**Phosphoproteome of human H1975 and H460 lung cancer cells with and without hydrocortisone [1-280 of 561]**

Phosphopeptides were enriched on Fe-NTA from hormone-deprived H1975 and H460 lung cancer cells treated with hydrocortisone or vehicle. Hydrocortisone activates the glucocorticoid receptor, a transcription factor. The study reports that glucocorticoids do not arrest the growth of these two lines.

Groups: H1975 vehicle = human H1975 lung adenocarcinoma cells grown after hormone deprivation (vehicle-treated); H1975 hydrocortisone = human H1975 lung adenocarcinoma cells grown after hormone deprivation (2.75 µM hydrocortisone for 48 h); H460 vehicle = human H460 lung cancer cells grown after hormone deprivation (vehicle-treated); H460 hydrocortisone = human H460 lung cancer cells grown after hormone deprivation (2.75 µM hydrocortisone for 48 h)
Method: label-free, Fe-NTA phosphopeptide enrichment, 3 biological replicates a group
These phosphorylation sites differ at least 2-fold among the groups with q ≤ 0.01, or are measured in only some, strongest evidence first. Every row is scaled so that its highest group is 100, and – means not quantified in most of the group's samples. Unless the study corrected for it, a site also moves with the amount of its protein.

gene	site	accession	description	H1975 vehicle	H1975 hydrocortisone	H460 vehicle	H460 hydrocortisone
CAVIN2	S293	O95810	Caveolae-associated protein 2	1	4	48	100
HSPB1	S82	P04792	Heat shock protein beta-1	89	100	1	–
MAP2	S285	P11137	Microtubule-associated protein 2	3	6	84	100
LIMCH1	S718	Q9UPQ0	LIM and calponin homology domains-containing protein 1	4	3	98	100
CAVIN2	S204	O95810	Caveolae-associated protein 2	1	3	51	100
PEA15	S104	Q15121	Astrocytic phosphoprotein PEA-15	95	100	4	3
RBM10	S723	P98175	RNA-binding protein 10	4	4	90	100
CAVIN2	S203	O95810	Caveolae-associated protein 2	1	3	52	100
SSH3	S9	Q8TE77	Protein phosphatase Slingshot homolog 3	100	76	4	4
AKAP12	S612	Q02952	A-kinase anchor protein 12	51	100	–	3
PGM1	S117	P36871	Phosphoglucomutase-1	100	90	4	4
MARCKS	S170	P29966	Myristoylated alanine-rich C-kinase substrate	100	85	6	9
LIMA1	S604	Q9UHB6	LIM domain and actin-binding protein 1	100	92	5	4
TPI1	S21	P60174	Triosephosphate isomerase	97	100	10	5
SEMA4B	S830	Q9NPR2	Semaphorin-4B	100	71	6	7
PHLDB2	S513	Q86SQ0	Pleckstrin homology-like domain family B member 2	100	99	7	12
DLGAP4	S665	Q9Y2H0	Disks large-associated protein 4	100	85	4	–
MAP1A	S667	P78559	Microtubule-associated protein 1A	4	–	100	77
MAP1A	S1654	P78559	Microtubule-associated protein 1A	10	8	100	82
PHLDB2	S415	Q86SQ0	Pleckstrin homology-like domain family B member 2	92	100	6	18
NDRG1	T366	Q92597	Protein NDRG1	61	100	6	8
CAVIN2	S218	O95810	Caveolae-associated protein 2	2	4	47	100
DTX3L	S9	Q8TDB6	E3 ubiquitin-protein ligase DTX3L	100	70	9	13
ATF7IP	S113	Q6VMQ6	Activating transcription factor 7-interacting protein 1	11	10	97	100
F11R	S284	Q9Y624	Junctional adhesion molecule A	100	89	6	13
AHNAK	S5830	Q09666	Neuroblast differentiation-associated protein AHNAK	69	100	4	5
AHNAK2	S593	Q8IVF2	Protein AHNAK2	100	85	7	7
MAP2	S1782	P11137	Microtubule-associated protein 2	6	10	86	100
HMOX1	S229	P09601	Heme oxygenase 1	80	100	4	5
EPB41L1	S650	Q9H4G0	Band 4.1-like protein 1	100	82	10	10
CEP170B	S655	Q9Y4F5	Centrosomal protein of 170 kDa protein B	86	100	7	7
SLC44A2	T14	Q8IWA5	Choline transporter-like protein 2	84	100	–	6
MAP1A	S1069	P78559	Microtubule-associated protein 1A	10	11	100	97
ARHGAP29	S930	Q52LW3	Rho GTPase-activating protein 29	89	100	7	14
MAP1A	S526	P78559	Microtubule-associated protein 1A	6	8	100	80
MAP1A	S896	P78559	Microtubule-associated protein 1A	8	–	100	82
MAP1A	S527	P78559	Microtubule-associated protein 1A	7	8	100	85
MAP1A	S1218	P78559	Microtubule-associated protein 1A	7	–	100	88
IMUP	S29	Q9GZP8	Immortalization up-regulated protein	100	87	8	14
ZC3H18	T796	Q86VM9	Zinc finger CCCH domain-containing protein 18	15	11	100	100
MAP1A	S2449	P78559	Microtubule-associated protein 1A	9	10	74	100
LIMA1	S374	Q9UHB6	LIM domain and actin-binding protein 1	100	98	10	9
MAP1B	S1785	P46821	Microtubule-associated protein 1B	8	7	100	90
DSG2	T645	Q14126	Desmoglein-2	95	100	8	–
RAB11FIP1	S435	Q6WKZ4	Rab11 family-interacting protein 1	100	93	5	–
PKP3	S314	Q9Y446	Plakophilin-3	100	74	9	13
OSBPL11	S189	Q9BXB4	Oxysterol-binding protein-related protein 11	100	93	8	7
DLGAP4	T915	Q9Y2H0	Disks large-associated protein 4	76	100	14	9
DBNL	S283	Q9UJU6	Drebrin-like protein	88	100	12	14
MAP1B	S1501	P46821	Microtubule-associated protein 1B	17	12	100	97
RBM10	S89	P98175	RNA-binding protein 10	6	6	100	93
BEGAIN	S246	Q9BUH8	Brain-enriched guanylate kinase-associated protein	12	10	100	90
ANLN	T364	Q9NQW6	Anillin	92	100	–	8
NAV1	S1181	Q8NEY1	Neuron navigator 1	100	94	14	10
MAP1B	S1389	P46821	Microtubule-associated protein 1B	12	9	100	94
MAP1B	S1782	P46821	Microtubule-associated protein 1B	22	12	100	87
PKP3	S331	Q9Y446	Plakophilin-3	83	100	–	10
FLNA	S1533	P21333	Filamin-A	72	100	12	15
PFKFB2	S493	O60825	6-phosphofructo-2-kinase/fructose-2,6-bisphosphatase 2	97	100	9	–
TJP2	S130	Q9UDY2	Tight junction protein 2	93	100	13	10
MAP1B	S1016	P46821	Microtubule-associated protein 1B	5	6	100	40
ZYX	S281	Q15942	Zyxin	100	72	11	11
AHNAK2	S765	Q8IVF2	Protein AHNAK2	100	91	11	13
AHNAK2	S4962	Q8IVF2	Protein AHNAK2	100	79	11	11
IRS2	S1100	Q9Y4H2	Insulin receptor substrate 2	8	19	80	100
LEO1	S630	Q8WVC0	RNA polymerase-associated protein LEO1	15	16	100	90
FAM83H	S936	Q6ZRV2	Protein FAM83H	100	76	11	15
LIMCH1	S217	Q9UPQ0	LIM and calponin homology domains-containing protein 1	9	–	100	90
DNAJB6	S277	O75190	DnaJ homolog subfamily B member 6	100	90	15	9
PAG1	S298	Q9NWQ8	Phosphoprotein associated with glycosphingolipid-enriched microdomains 1	11	–	100	91
STXBP5	S759	Q5T5C0	Syntaxin-binding protein 5	86	100	11	15
MAP1B	S1378	P46821	Microtubule-associated protein 1B	23	13	100	88
PROSER2	T146	Q86WR7	Proline and serine-rich protein 2	73	100	10	21
AHNAK2	S5199	Q8IVF2	Protein AHNAK2	100	46	9	13
NES	S842	P48681	Nestin	100	64	19	8
PXN	S322	P49023	Paxillin	86	100	10	17
PALM2AKAP2	S624	Q9Y2D5	PALM2-AKAP2 fusion protein	100	68	8	–
PFKFB2	S483	O60825	6-phosphofructo-2-kinase/fructose-2,6-bisphosphatase 2	85	100	10	17
DIP2B	S100	Q9P265	Disco-interacting protein 2 homolog B	100	79	12	18
LIG1	S76	P18858	DNA ligase 1	17	11	83	100
FOXK2	S398	Q01167	Forkhead box protein K2	10	9	100	99
ANLN	S182	Q9NQW6	Anillin	100	85	9	7
FOXK2	S373	Q01167	Forkhead box protein K2	9	10	61	100
MAP1A	S612	P78559	Microtubule-associated protein 1A	11	–	88	100
PRKCD	S645	Q05655	Protein kinase C delta type	83	100	11	13
MAP2	T1649	P11137	Microtubule-associated protein 2	9	25	65	100
MTMR3	T731	Q13615	Phosphatidylinositol-3,5-bisphosphate 3-phosphatase MTMR3	93	100	18	14
MAP4	T571	P27816	Microtubule-associated protein 4	100	87	22	14
PALM2AKAP2	S951	Q9Y2D5	PALM2-AKAP2 fusion protein	100	80	19	11
NUP153	S338	P49790	Nuclear pore complex protein Nup153	9	–	100	74
CPD	T1370	O75976	Carboxypeptidase D	54	100	15	19
JUP	S182	P14923	Junction plakoglobin	11	–	91	100
AHNAK	S5857	Q09666	Neuroblast differentiation-associated protein AHNAK	50	100	9	7
SYNPO	S685	Q8N3V7	Synaptopodin	15	12	100	74
AMOTL2	S183	Q9Y2J4	Angiomotin-like protein 2	100	91	16	15
MYBBP1A	S1290	Q9BQG0	Myb-binding protein 1A	78	100	13	25
SEMA4B	S818	Q9NPR2	Semaphorin-4B	100	59	–	12
ARHGAP29	S949	Q52LW3	Rho GTPase-activating protein 29	100	99	12	20
DCBLD2	S724	Q96PD2	Discoidin, CUB and LCCL domain-containing protein 2	100	93	12	–
MAP1B	S832	P46821	Microtubule-associated protein 1B	25	14	100	89
CPD	T1368	O75976	Carboxypeptidase D	51	100	15	16
NSL1	S4	Q96IY1	Kinetochore-associated protein NSL1 homolog	12	–	100	74
CTNNB1	S552	P35222	Catenin beta-1	100	92	10	10
PKP3	S180	Q9Y446	Plakophilin-3	100	80	15	20
RB1	S37	P06400	Retinoblastoma-associated protein	10	12	100	65
KIAA0930	S304	Q6ICG6	Uncharacterized protein KIAA0930	64	100	14	11
MICALL2	S247	Q8IY33	MICAL-like protein 2	93	100	15	12
RB1	T826	P06400	Retinoblastoma-associated protein	7	–	71	100
LIMA1	S225	Q9UHB6	LIM domain and actin-binding protein 1	100	96	20	15
MAP1A	T616	P78559	Microtubule-associated protein 1A	13	–	88	100
MAP1B	S1312	P46821	Microtubule-associated protein 1B	24	17	100	85
SH3BP4	S296	Q9P0V3	SH3 domain-binding protein 4	100	76	12	–
PEA15	S116	Q15121	Astrocytic phosphoprotein PEA-15	100	75	17	15
AHNAK	S5400	Q09666	Neuroblast differentiation-associated protein AHNAK	49	100	8	14
TANC2	S1458	Q9HCD6	Protein TANC2	51	100	14	17
IRS1	S1142	P35568	Insulin receptor substrate 1	60	100	11	18
PRPF40B	S764	Q6NWY9	Pre-mRNA-processing factor 40 homolog B	80	100	20	13
PHLDB2	S73	Q86SQ0	Pleckstrin homology-like domain family B member 2	100	80	11	56
TJP2	S244	Q9UDY2	Tight junction protein 2	100	57	16	12
CRTC2	S70	Q53ET0	CREB-regulated transcription coactivator 2	77	100	9	22
PAK1	S174	Q13153	Serine/threonine-protein kinase PAK 1	100	71	–	12
MARCKSL1	S104	P49006	MARCKS-related protein	100	92	22	18
ARHGEF18	S1291	Q6ZSZ5	Rho guanine nucleotide exchange factor 18	91	100	18	18
TJP2	S1067	Q9UDY2	Tight junction protein 2	100	62	12	–
HDGF	T200	P51858	Hepatoma-derived growth factor	16	17	79	100
MKI67	S1376	P46013	Proliferation marker protein Ki-67	17	21	93	100
LIMCH1	S303	Q9UPQ0	LIM and calponin homology domains-containing protein 1	15	13	100	73
MAP2	T1605	P11137	Microtubule-associated protein 2	13	22	54	100
PDLIM5	S360	Q96HC4	PDZ and LIM domain protein 5	7	7	100	82
MARCKS	T150	P29966	Myristoylated alanine-rich C-kinase substrate	100	57	7	13
NIFK	S247	Q9BYG3	MKI67 FHA domain-interacting nucleolar phosphoprotein	89	100	6	11
MET	S990	P08581	Hepatocyte growth factor receptor	100	70	14	14
TNKS1BP1	S1652	Q9C0C2	182 kDa tankyrase-1-binding protein	90	100	13	16
SUN2	S38	Q9UH99	SUN domain-containing protein 2	82	100	–	11
AHNAK2	S1418	Q8IVF2	Protein AHNAK2	100	99	14	18
SEPTIN9	T142	Q9UHD8	Septin-9	67	100	18	13
MAPK1	Y187	P28482	Mitogen-activated protein kinase 1	100	55	18	8
RICTOR	S1388	Q6R327	Rapamycin-insensitive companion of mTOR	100	75	18	19
GRK2	S670	P25098	Beta-adrenergic receptor kinase 1	98	100	16	18
MAP1B	S1298	P46821	Microtubule-associated protein 1B	21	19	99	100
AHNAK2	S1583	Q8IVF2	Protein AHNAK2	100	85	14	17
TJP2	S170	Q9UDY2	Tight junction protein 2	100	67	18	11
LIMCH1	S231	Q9UPQ0	LIM and calponin homology domains-containing protein 1	14	13	100	99
GAB1	S551	Q13480	GRB2-associated-binding protein 1	100	77	17	16
CD44	S706	P16070	CD44 antigen	100	69	17	11
CEP170B	S853	Q9Y4F5	Centrosomal protein of 170 kDa protein B	93	100	19	14
TBC1D10B	S687	Q4KMP7	TBC1 domain family member 10B	89	100	16	23
TJP2	S966	Q9UDY2	Tight junction protein 2	100	83	17	15
LMNB2	S424	Q03252	Lamin-B2	95	100	14	–
SH3KBP1	S509	Q96B97	SH3 domain-containing kinase-binding protein 1	90	100	8	14
DAP	S3	P51397	Death-associated protein 1	100	72	–	12
ANK3	S4342	Q12955	Ankyrin-3	–	15	91	100
LIMCH1	S670	Q9UPQ0	LIM and calponin homology domains-containing protein 1	13	–	100	84
TNKS1BP1	S1029	Q9C0C2	182 kDa tankyrase-1-binding protein	100	71	27	16
MAP1B	S1443	P46821	Microtubule-associated protein 1B	12	9	91	100
FLNA	S1084	P21333	Filamin-A	100	92	–	16
MAP1B	S1256	P46821	Microtubule-associated protein 1B	20	15	95	100
PPP6R1	S531	Q9UPN7	Serine/threonine-protein phosphatase 6 regulatory subunit 1	100	22	8	11
SLC26A2	S16	P50443	Sulfate transporter	10	35	41	100
C2orf49	S189	Q9BVC5	Ashwin	100	97	26	15
SPAG1	S423	Q07617	Sperm-associated antigen 1	100	92	20	15
TJP2	T925	Q9UDY2	Tight junction protein 2	100	77	18	16
ERRFI1	S251	Q9UJM3	ERBB receptor feedback inhibitor 1	52	100	13	28
MYH9	S1943	P35579	Myosin-9	100	88	14	20
ARHGAP17	S676	Q68EM7	Rho GTPase-activating protein 17	100	100	21	33
MAP1B	S1427	P46821	Microtubule-associated protein 1B	24	20	100	82
AHNAK2	S294	Q8IVF2	Protein AHNAK2	100	67	15	19
TJP2	S266	Q9UDY2	Tight junction protein 2	100	79	21	18
SIPA1L1	S1270	O43166	Signal-induced proliferation-associated 1-like protein 1	100	74	18	–
PPP1R12A	S871	O14974	Protein phosphatase 1 regulatory subunit 12A	100	70	19	20
MXRA7	S144	P84157	Matrix-remodeling-associated protein 7	93	100	22	16
MAPK1	T185	P28482	Mitogen-activated protein kinase 1	100	66	8	–
MEPCE	S152	Q7L2J0	7SK snRNA methylphosphate capping enzyme	100	75	13	14
DCBLD1	S556	Q8N8Z6	Discoidin, CUB and LCCL domain-containing protein 1	67	100	–	16
HMGA1	S36	P17096	High mobility group protein HMG-I/HMG-Y	100	99	18	17
TNKS1BP1	S1024	Q9C0C2	182 kDa tankyrase-1-binding protein	100	86	17	24
PCBP2	S189	Q15366	Poly(rC)-binding protein 2	78	100	12	–
PALM2AKAP2	S1009	Q9Y2D5	PALM2-AKAP2 fusion protein	100	–	–	9
MAP7	S365	Q14244	Ensconsin	24	16	100	57
EPN1	S5	Q9Y6I3	Epsin-1	89	100	21	19
MAP1B	S831	P46821	Microtubule-associated protein 1B	28	19	100	91
MAP1B	S1154	P46821	Microtubule-associated protein 1B	25	15	87	100
TJP2	S986	Q9UDY2	Tight junction protein 2	100	79	25	20
SLCO4A1	S40	Q96BD0	Solute carrier organic anion transporter family member 4A1	19	16	100	81
MYL12B	S20	O14950	Myosin regulatory light chain 12B	100	46	9	11
JPT1	T54	Q9UK76	Jupiter microtubule associated homolog 1	100	74	20	24
TNKS1BP1	S872	Q9C0C2	182 kDa tankyrase-1-binding protein	100	87	16	25
JPT2	S97	Q9H910	Jupiter microtubule associated homolog 2	100	92	20	32
TRIP10	S299	Q15642	Cdc42-interacting protein 4	83	100	19	28
CAV2	S23	P51636	Caveolin-2	75	100	18	25
NKAP	S149	Q8N5F7	NF-kappa-B-activating protein	19	17	100	93
JUN	S63	P05412	Transcription factor Jun	100	44	13	–
MKI67	S308	P46013	Proliferation marker protein Ki-67	23	27	100	89
OSBPL3	S251	Q9H4L5	Oxysterol-binding protein-related protein 3	99	100	19	30
ZC3H11A	S761	O75152	Zinc finger CCCH domain-containing protein 11A	14	10	100	61
FLNA	S1459	P21333	Filamin-A	100	90	20	26
PROSER2	S43	Q86WR7	Proline and serine-rich protein 2	72	100	26	17
SPAG9	S183	O60271	C-Jun-amino-terminal kinase-interacting protein 4	91	100	17	–
ZYX	S267	Q15942	Zyxin	100	82	30	18
TNKS1BP1	S1138	Q9C0C2	182 kDa tankyrase-1-binding protein	100	62	18	22
MAP1B	S1779	P46821	Microtubule-associated protein 1B	34	21	100	90
RBSN	S230	Q9H1K0	Rabenosyn-5	100	35	–	16
PXN	S85	P49023	Paxillin	97	100	23	22
PDLIM1	S90	O00151	PDZ and LIM domain protein 1	100	91	19	27
NES	T338	P48681	Nestin	100	94	30	16
SLC1A5	S493	Q15758	Neutral amino acid transporter B(0)	17	17	100	84
RASAL2	S16	Q9UJF2	Ras GTPase-activating protein nGAP	100	89	–	16
CAST	S243	P20810	Calpastatin	19	19	100	91
EIF4G3	S495	O43432	Eukaryotic translation initiation factor 4 gamma 3	20	27	100	86
LMNB2	S37	Q03252	Lamin-B2	100	59	17	17
TIMELESS	S1087	Q9UNS1	Protein timeless homolog	12	–	56	100
TCEAL3	S30	Q969E4	Transcription elongation factor A protein-like 3	100	64	27	18
NCL	S41	P19338	Nucleolin	19	16	100	71
PACSIN2	S399	Q9UNF0	Protein kinase C and casein kinase substrate in neurons protein 2	100	82	19	24
RETREG3	S320	Q86VR2	Reticulophagy regulator 3	87	100	12	14
SENP1	S157	Q9P0U3	Sentrin-specific protease 1	20	17	100	97
GTF2I	S210	P78347	General transcription factor II-I	98	100	18	18
ITGB4	S1474	P16144	Integrin beta-4	100	53	22	16
SCRIB	S1439	Q14160	Protein scribble homolog	19	17	100	57
MAP1B	S1793	P46821	Microtubule-associated protein 1B	26	21	89	100
TANC2	S1560	Q9HCD6	Protein TANC2	68	100	11	–
ANLN	S661	Q9NQW6	Anillin	100	87	28	17
MAP1B	S995	P46821	Microtubule-associated protein 1B	19	14	100	77
CDC42EP4	S142	Q9H3Q1	Cdc42 effector protein 4	68	100	13	34
LIMCH1	S973	Q9UPQ0	LIM and calponin homology domains-containing protein 1	22	21	100	89
ZNF142	S904	P52746	Zinc finger protein 142	19	29	74	100
NF2	S13	P35240	Merlin	100	98	19	–
MYO18A	S1974	Q92614	Unconventional myosin-XVIIIa	100	63	18	21
NHSL1	S1233	Q5SYE7	NHS-like protein 1	18	21	100	75
IBTK	S1045	Q9P2D0	Inhibitor of Bruton tyrosine kinase	15	16	100	84
PRR11	S307	Q96HE9	Proline-rich protein 11	100	99	18	22
LIMA1	S362	Q9UHB6	LIM domain and actin-binding protein 1	100	53	19	21
JCAD	S1319	Q9P266	Junctional cadherin 5-associated protein	100	48	20	20
MAP4	S1073	P27816	Microtubule-associated protein 4	99	100	22	33
TAOK1	S9	Q7L7X3	Serine/threonine-protein kinase TAO1	75	100	21	19
ALS2	S492	Q96Q42	Alsin	100	91	25	23
INF2	T1179	Q27J81	Inverted formin-2	13	44	95	100
PHLDA2	S144	Q53GA4	Pleckstrin homology-like domain family A member 2	67	100	31	14
KIDINS220	S1411	Q9ULH0	Kinase D-interacting substrate of 220 kDa	17	22	63	100
VIM	S56	P08670	Vimentin	100	64	16	17
AHNAK	S115	Q09666	Neuroblast differentiation-associated protein AHNAK	75	100	16	26
BCR	S122	P11274	Breakpoint cluster region protein	100	100	21	40
SLC38A1	S49	Q9H2H9	Sodium-coupled neutral amino acid symporter 1	17	34	77	100
PRKCD	T507	Q05655	Protein kinase C delta type	67	100	12	–
HMGA1	S44	P17096	High mobility group protein HMG-I/HMG-Y	100	92	32	21
NCL	S42	P19338	Nucleolin	20	17	100	75
MAP1B	S1797	P46821	Microtubule-associated protein 1B	–	16	81	100
SUN2	S12	Q9UH99	SUN domain-containing protein 2	100	89	–	18
MAP4	S358	P27816	Microtubule-associated protein 4	100	74	22	21
SRC	S17	P12931	Proto-oncogene tyrosine-protein kinase Src	21	20	100	84
DBNL	T291	Q9UJU6	Drebrin-like protein	80	100	16	14
TJP2	S174	Q9UDY2	Tight junction protein 2	100	62	22	16
AHNAK2	S280	Q8IVF2	Protein AHNAK2	100	59	17	20
DAP	S51	P51397	Death-associated protein 1	100	74	18	25
SRRM1	T872	Q8IYB3	Serine/arginine repetitive matrix protein 1	22	13	100	51
MISP	S156	Q8IVT2	Mitotic interactor and substrate of PLK1	100	46	15	–
CDR2L	S179	Q86X02	Cerebellar degeneration-related protein 2-like	80	100	15	22
RB1	S608	P06400	Retinoblastoma-associated protein	18	25	100	78
DDX21	S13	Q9NR30	Nucleolar RNA helicase 2	–	20	100	79
RABL6	S596	Q3YEC7	Rab-like protein 6	30	19	96	100
GOLGA4	S71	Q13439	Golgin subfamily A member 4	100	71	23	26
MAP4	S507	P27816	Microtubule-associated protein 4	100	56	33	21
FAM83H	S881	Q6ZRV2	Protein FAM83H	100	78	26	24
ARFIP1	S132	P53367	Arfaptin-1	100	80	25	23
TUBA1B	S340	P68363	Tubulin alpha-1B chain	100	59	22	31
NUMA1	S1862	Q14980	Nuclear mitotic apparatus protein 1	86	100	21	19
MKI67	S2828	P46013	Proliferation marker protein Ki-67	25	28	100	98
ARFGAP1	S361	Q8N6T3	ADP-ribosylation factor GTPase-activating protein 1	100	89	14	17
RAB11FIP1	S357	Q6WKZ4	Rab11 family-interacting protein 1	93	100	24	32
STMN1	S63	P16949	Stathmin	100	99	26	23
CLIP2	S294	Q9UDT6	CAP-Gly domain-containing linker protein 2	100	61	24	19
ARFGEF1	S1569	Q9Y6D6	Brefeldin A-inhibited guanine nucleotide-exchange protein 1	100	96	20	25
TMPO	T74	P42166	Lamina-associated polypeptide 2, isoform alpha	25	22	80	100
PGM3	S64	O95394	Phosphoacetylglucosamine mutase	95	100	29	25
HDGFL2	S454	Q7Z4V5	Hepatoma-derived growth factor-related protein 2	77	100	23	19
Q6ZSR9	S93	Q6ZSR9	Uncharacterized protein FLJ45252	100	79	–	16
CD44	S697	P16070	CD44 antigen	100	33	15	–
RABL6	T599	Q3YEC7	Rab-like protein 6	31	20	100	99
SYNPO	S525	Q8N3V7	Synaptopodin	–	20	85	100
PARVA	S19	Q9NVD7	Alpha-parvin	100	89	16	33

The strongest differences follow the cell line rather than the treatment. Several sites on caveolae-associated protein CAVIN2 and the microtubule-associated proteins MAP2 and MAP1A are much higher in H460, while PEA15 S104, HSPB1 S82 and PGM1 S117 are higher in H1975. Because each site's signal reflects both phosphorylation and the amount of protein, differences between the lines partly mirror differences in protein levels.